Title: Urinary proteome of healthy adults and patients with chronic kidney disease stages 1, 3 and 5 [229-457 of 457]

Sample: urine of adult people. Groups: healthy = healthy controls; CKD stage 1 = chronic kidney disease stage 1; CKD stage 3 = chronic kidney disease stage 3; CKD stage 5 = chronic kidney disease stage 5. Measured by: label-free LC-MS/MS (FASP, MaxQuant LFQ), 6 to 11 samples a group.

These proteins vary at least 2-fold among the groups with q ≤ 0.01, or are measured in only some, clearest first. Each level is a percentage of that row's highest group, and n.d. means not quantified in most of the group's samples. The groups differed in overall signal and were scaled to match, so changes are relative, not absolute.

Gene,Protein name,healthy,CKD stage 1,CKD stage 3,CKD stage 5
EPHB3,Ephrin type-B receptor 3,100,61,14,17
SLC3A2,Amino acid transporter heavy chain SLC3A2,92,100,39,8
DLK1,Protein delta homolog 1,100,57,63,12
MANBA,Beta-mannosidase,60,100,39,12
IGLV3-21,Immunoglobulin lambda variable 3-21,14,30,54,100
VGF,Neurosecretory protein VGF,100,66,54,14
DCHS1,Protocadherin-16,100,35,20,7
HMCN1,Hemicentin-1,100,48,40,12
COL15A1,Collagen alpha-1(XV) chain,86,100,15,28
FAM3C,Protein FAM3C,27,13,17,100
TNFRSF12A,Tumor necrosis factor receptor superfamily member 12A,13,14,25,100
LAMC1,Laminin subunit gamma-1,100,66,28,12
MMRN2,Multimerin-2,100,70,36,16
CHGA,Chromogranin-A,28,8,20,100
AZGP1,Zinc-alpha-2-glycoprotein,9,57,100,71
MAN1A1,"Mannosyl-oligosaccharide 1,2-alpha-mannosidase IA",100,59,6,10
FABP3,"Fatty acid-binding protein, heart",15,19,22,100
GKN1,Gastrokine-1,6,51,n.d.,100
IGKV3-11,,18,37,65,100
SCPEP1,Retinoid-inducible serine carboxypeptidase,100,90,88,10
LY75/CD302,Lymphocyte antigen 75,11,n.d.,n.d.,100
ITIH1,Inter-alpha-trypsin inhibitor heavy chain H1,8,8,7,100
F2,Prothrombin,13,16,27,100
IGLV3-25,Immunoglobulin lambda variable 3-25,9,28,62,100
S100A12,Protein S100-A12,54,5,100,25
IGHG1,Immunoglobulin heavy constant gamma 1,7,27,44,100
ZG16B,Pancreatic adenocarcinoma up-regulated factor,28,100,45,14
IGKV1D-33,Immunoglobulin kappa variable 1D-33,7,23,58,100
VTN,Vitronectin,10,9,11,100
ENG,Endoglin,100,62,43,16
OGN,Mimecan,4,n.d.,22,100
A00001,,21,30,81,100
SOD2,"Superoxide dismutase [Mn], mitochondrial",9,16,23,100
HEG1,Protein HEG homolog 1,100,62,89,5
PGRMC1,Membrane-associated progesterone receptor component 1,22,9,n.d.,100
NEGR1,Neuronal growth regulator 1,100,54,35,12
GSN,Gelsolin,12,24,54,100
CCL15,C-C motif chemokine 15,9,n.d.,n.d.,100
FCGR3A,Low affinity immunoglobulin gamma Fc region receptor III-A,100,72,40,11
C7,Complement component C7,14,18,23,100
MXRA8,Matrix remodeling-associated protein 8,100,65,13,12
MME,Neprilysin,78,100,41,6
FABP1,"Fatty acid-binding protein, liver",8,23,40,100
F12,Coagulation factor XII,19,14,10,100
ART3,Ecto-ADP-ribosyltransferase 3,9,34,23,100
IGHV3-23,Immunoglobulin heavy variable 3-23,8,17,62,100
CPNE8,Copine-8,8,13,10,100
KIF5B/KIF5C/KIF5A,Kinesin-1 heavy chain,5,43,91,100
DLST,"Dihydrolipoyllysine-residue succinyltransferase component of 2-oxoglutarate dehydrogenase complex, mitochondrial",100,94,63,18
EPS8,Epidermal growth factor receptor kinase substrate 8,15,21,82,100
FABP5,Fatty acid-binding protein 5,58,5,100,91
CSTB,Cystatin-B,17,10,25,100
VSIG4,V-set and immunoglobulin domain-containing protein 4,25,11,14,100
IGKV1-5,Immunoglobulin kappa variable 1-5,13,23,57,100
SPINT1,Kunitz-type protease inhibitor 1,84,100,19,13
NCAM1,Neural cell adhesion molecule 1,100,15,20,7
MIEN1,Migration and invasion enhancer 1,100,29,19,9
SOD1,Superoxide dismutase [Cu-Zn],26,26,58,100
FREM2,FRAS1-related extracellular matrix protein 2,100,19,6,8
NEO1,Neogenin,100,53,16,9
ALDOB,Fructose-bisphosphate aldolase B,92,100,70,16
APP,Amyloid-beta precursor protein,100,72,53,19
IGHV3-33,Immunoglobulin heavy variable 3-33,14,27,57,100
CALB1,Calbindin,100,98,17,14
C11orf54,Ester hydrolase C11orf54,100,60,19,15
GPRC5B,G-protein coupled receptor family C group 5 member B,100,48,12,14
TPI1,Triosephosphate isomerase,100,51,43,7
HYOU1,Hypoxia up-regulated protein 1,11,25,87,100
ICAM1,Intercellular adhesion molecule 1,86,100,62,23
SKP1,S-phase kinase-associated protein 1,16,31,n.d.,100
C4BPA,C4b-binding protein alpha chain,9,12,18,100
EPHB4,Ephrin type-B receptor 4,100,66,43,13
IGHV3-30,Immunoglobulin heavy variable 3-30,16,31,96,100
FBLN1,Fibulin-1,40,21,44,100
CPVL,Probable serine carboxypeptidase CPVL,100,41,29,8
PLD3,5'-3' exonuclease PLD3,100,88,35,16
ADIPOQ,Adiponectin,12,20,66,100
THBD,Thrombomodulin,100,37,16,7
PRSS23,Serine protease 23,21,22,34,100
C1S,Complement C1s subcomponent,16,18,25,100
INAFM2,Putative transmembrane protein INAFM2,62,100,61,22
IGHG4,Immunoglobulin heavy constant gamma 4,12,49,88,100
SERPINA3,Alpha-1-antichymotrypsin,9,29,61,100
DBI,Acyl-CoA-binding protein,22,38,20,100
LDHB,L-lactate dehydrogenase B chain,88,100,52,8
CD300LG,CMRF35-like molecule 9,71,100,58,18
IGHV3-48,Immunoglobulin heavy variable 3-48,14,18,60,100
NID1,Nidogen-1,100,49,22,13
PLCG2,"1-phosphatidylinositol 4,5-bisphosphate phosphodiesterase gamma-2",8,68,85,100
GLRX,Glutaredoxin-1,40,17,29,100
GP1BA,Platelet glycoprotein Ib alpha chain,13,70,100,19
IGHA1,Immunoglobulin heavy constant alpha 1,9,62,74,100
MROH2B,Maestro heat-like repeat-containing protein family member 2B,n.d.,14,32,100
KIRREL1,Kin of IRRE-like protein 1,100,20,16,12
PRDX1,Peroxiredoxin-1,74,96,100,13
CRB2,Protein crumbs homolog 2,95,100,19,n.d.
ARPC3,Actin-related protein 2/3 complex subunit 3,26,12,n.d.,100
LGALS1,Galectin-1,32,11,22,100
AMBP,Protein AMBP,36,24,66,100
PTMA,Prothymosin alpha,100,18,12,n.d.
LILRA5,Leukocyte immunoglobulin-like receptor subfamily A member 5,100,70,26,n.d.
GINM1,Glycoprotein integral membrane protein 1,100,71,26,n.d.
RARRES2,Retinoic acid receptor responder protein 2,23,12,n.d.,100
SERPINA4,Kallistatin,20,15,18,100
IGLV5-45,Immunoglobulin lambda variable 5-45,13,46,100,98
TXNDC5,Thioredoxin domain-containing protein 5,32,15,40,100
RNASE6,Ribonuclease K6,35,12,n.d.,100
SORL1,Sortilin-related receptor,100,47,13,n.d.
ITLN1,Intelectin-1,26,47,14,100
IGFBP3,Insulin-like growth factor-binding protein 3,23,19,27,100
MSMP,Prostate-associated microseminoprotein,16,28,n.d.,100
IGKV3-20,Immunoglobulin kappa variable 3-20,23,35,70,100
GUSB,Beta-glucuronidase,99,100,84,20
NOTCH3,Neurogenic locus notch homolog protein 3,79,100,66,13
IGLV2-18,Immunoglobulin lambda variable 2-18,14,50,86,100
FLNC,Filamin-C,16,14,19,100
MDH1,"Malate dehydrogenase, cytoplasmic",21,42,48,100
SOD3,Extracellular superoxide dismutase [Cu-Zn],100,87,38,19
NEU1,Sialidase-1,100,87,41,24
ADIRF,Adipogenesis regulatory factor,n.d.,16,n.d.,100
COL12A1,Collagen alpha-1(XII) chain,95,100,65,13
GP6,Platelet glycoprotein VI,100,57,25,n.d.
SIRPA,Tyrosine-protein phosphatase non-receptor type substrate 1,100,69,61,20
TAGLN2,Transgelin-2,28,19,46,100
SPINK1,Serine protease inhibitor Kazal-type 1,30,22,24,100
GRN,Progranulin,100,33,18,22
SECTM1,Secreted and transmembrane protein 1,100,50,28,24
IGKV2D-29,Immunoglobulin kappa variable 2D-29,20,42,74,100
PACSIN3,Protein kinase C and casein kinase substrate in neurons protein 3,19,39,79,100
GSTM3,Glutathione S-transferase Mu 3,100,62,18,24
MADCAM1,Mucosal addressin cell adhesion molecule 1,58,100,23,n.d.
PTGDS,Prostaglandin-H2 D-isomerase,23,46,79,100
ARSB,Arylsulfatase B,100,40,66,14
CHMP1B,Charged multivesicular body protein 1b,67,100,34,n.d.
HEBP2,Heme-binding protein 2,31,29,43,100
AHSG,Alpha-2-HS-glycoprotein,24,16,71,100
COL6A3,Collagen alpha-3(VI) chain,27,19,29,100
CUTA,Protein CutA,67,100,39,n.d.
IGFBP2,Insulin-like growth factor-binding protein 2,19,33,40,100
IGLV1-47,Immunoglobulin lambda variable 1-47,19,32,86,100
REG1B,Lithostathine-1-beta,18,n.d.,47,100
GNS,N-acetylglucosamine-6-sulfatase,60,98,100,25
CD200,OX-2 membrane glycoprotein,100,82,26,21
P4HB,Protein disulfide-isomerase,34,18,67,100
EFEMP2,EGF-containing fibulin-like extracellular matrix protein 2,100,25,20,17
CXADR,Coxsackievirus and adenovirus receptor,20,n.d.,n.d.,100
ENOPH1,Enolase-phosphatase E1,19,24,56,100
CTBS,Di-N-acetylchitobiase,55,100,82,27
TGFBR2,TGF-beta receptor type-2,19,33,50,100
PDGFRB,Platelet-derived growth factor receptor beta,100,68,20,n.d.
NTM,Neurotrimin,100,45,27,n.d.
ST3GAL6,"Type 2 lactosamine alpha-2,3-sialyltransferase",25,28,62,100
SERPINI1,Neuroserpin,91,100,42,24
SDF4,45 kDa calcium-binding protein,100,92,22,76
NAGA,Alpha-N-acetylgalactosaminidase,100,90,82,22
SPP2,Secreted phosphoprotein 24,21,n.d.,n.d.,100
DDR2,Discoidin domain-containing receptor 2,100,30,26,22
IGHV3-72,Immunoglobulin heavy variable 3-72,20,41,100,96
CDHR5,Cadherin-related family member 5,100,50,20,36
PYCARD,Apoptosis-associated speck-like protein containing a CARD,n.d.,n.d.,23,100
SPARC,SPARC,21,50,n.d.,100
A0A087X0N5,,20,25,59,100
IGKV1-39,Immunoglobulin kappa variable 1-39,26,59,67,100
PODXL,Podocalyxin,100,50,27,n.d.
FGF9,Fibroblast growth factor 9,n.d.,32,21,100
VPS4B,Vacuolar protein sorting-associated protein 4B,63,100,24,n.d.
SPON2,Spondin-2,n.d.,24,35,100
CD99,CD99 antigen,55,25,69,100
SAA2-SAA4,Serum amyloid A protein,n.d.,n.d.,12,100
IGLV4-69,Immunoglobulin lambda variable 4-69,n.d.,48,100,100
CAST,Calpastatin,25,n.d.,83,100
COL5A3,Collagen alpha-3(V) chain,100,46,22,n.d.
CRK,Adapter molecule crk,28,31,32,100
TFF2,Trefoil factor 2,91,100,56,26
CPQ,Carboxypeptidase Q,43,79,100,32
ANPEP,Aminopeptidase N,86,100,68,27
MEP1A,Meprin A subunit alpha,28,27,31,100
REG1A,Lithostathine-1-alpha,25,26,92,100
IL10RB,Interleukin-10 receptor subunit beta,100,58,37,n.d.
APOM,Apolipoprotein M,26,30,48,100
ATRN,Attractin,67,100,50,34
IGKV1-33,Immunoglobulin kappa variable 1-33,24,75,61,100
IGHV1-2,Immunoglobulin heavy variable 1-2,n.d.,30,32,100
C4B,Complement C4-B,25,25,42,100
NPC2,NPC intracellular cholesterol transporter 2,28,39,35,100
IGLL1,Immunoglobulin lambda-like polypeptide 1,25,49,100,83
TXNDC17,Thioredoxin domain-containing protein 17,31,27,25,100
SIAE,Sialate O-acetylesterase,78,100,69,37
TMEM106A,Transmembrane protein 106A,n.d.,100,31,n.d.
EFEMP1,EGF-containing fibulin-like extracellular matrix protein 1,53,31,52,100
SERPINF2,Alpha-2-antiplasmin,37,26,31,100
SPARCL1,SPARC-like protein 1,32,46,67,100
LGALS3BP,Galectin-3-binding protein,100,68,48,29
IGKV4-1,Immunoglobulin kappa variable 4-1,31,59,90,100
FZD2/FZD7,Frizzled-2,100,98,54,37
LAMP1,Lysosome-associated membrane glycoprotein 1,77,100,86,32
IGKV1-16,Immunoglobulin kappa variable 1-16,28,29,54,100
TNFRSF1A,Tumor necrosis factor receptor superfamily member 1A,33,38,99,100
PLXND1,Plexin-D1,35,40,45,100
AHSP,Alpha-hemoglobin-stabilizing protein,n.d.,30,69,100
PEBP1,Phosphatidylethanolamine-binding protein 1,69,100,52,32
CTSC,Dipeptidyl peptidase 1,70,71,100,35
ITIH4,Inter-alpha-trypsin inhibitor heavy chain H4,31,38,61,100
SPINT2,Kunitz-type protease inhibitor 2,100,81,63,32
PIK3IP1,Phosphoinositide-3-kinase-interacting protein 1,100,83,81,33
LCAT,Phosphatidylcholine-sterol acyltransferase,78,100,43,35
NGFR,Tumor necrosis factor receptor superfamily member 16,100,70,42,n.d.
SELENBP1,Methanethiol oxidase,96,100,61,35
OLR1,Oxidized low-density lipoprotein receptor 1,100,63,41,n.d.
TACSTD2,Tumor-associated calcium signal transducer 2,100,36,n.d.,n.d.
XYLT1,Xylosyltransferase 1,100,50,39,n.d.
C1RL,Complement C1r subcomponent-like protein,100,100,80,47
SPPL2A,Signal peptide peptidase-like 2A,100,68,46,n.d.
CD58,Lymphocyte function-associated antigen 3,100,93,48,n.d.
YIPF3,Protein YIPF3,76,100,76,40
LAMA4,Laminin subunit alpha-4,n.d.,100,35,28
IGLC7,Immunoglobulin lambda constant 7,n.d.,26,45,100
FABP2,"Fatty acid-binding protein, intestinal",n.d.,n.d.,100,50
CACNA1H,Voltage-dependent T-type calcium channel subunit alpha-1H,n.d.,34,96,100
RHCG,Ammonium transporter Rh type C,88,100,40,n.d.
DST,Dystonin,n.d.,42,92,100
IGHV4-59,Immunoglobulin heavy variable 4-59,n.d.,52,58,100
STIL,SCL-interrupting locus protein,n.d.,47,79,100
LRR1,Leucine-rich repeat protein 1,n.d.,55,100,68
PNLIP,Pancreatic triacylglycerol lipase,n.d.,69,100,67
ECH1,"Delta(3,5)-Delta(2,4)-dienoyl-CoA isomerase, mitochondrial",n.d.,100,86,80
GIP,Gastric inhibitory polypeptide,n.d.,n.d.,n.d.,100
CYTL1,Cytokine-like protein 1,n.d.,n.d.,n.d.,100
C2,Complement C2,n.d.,n.d.,n.d.,100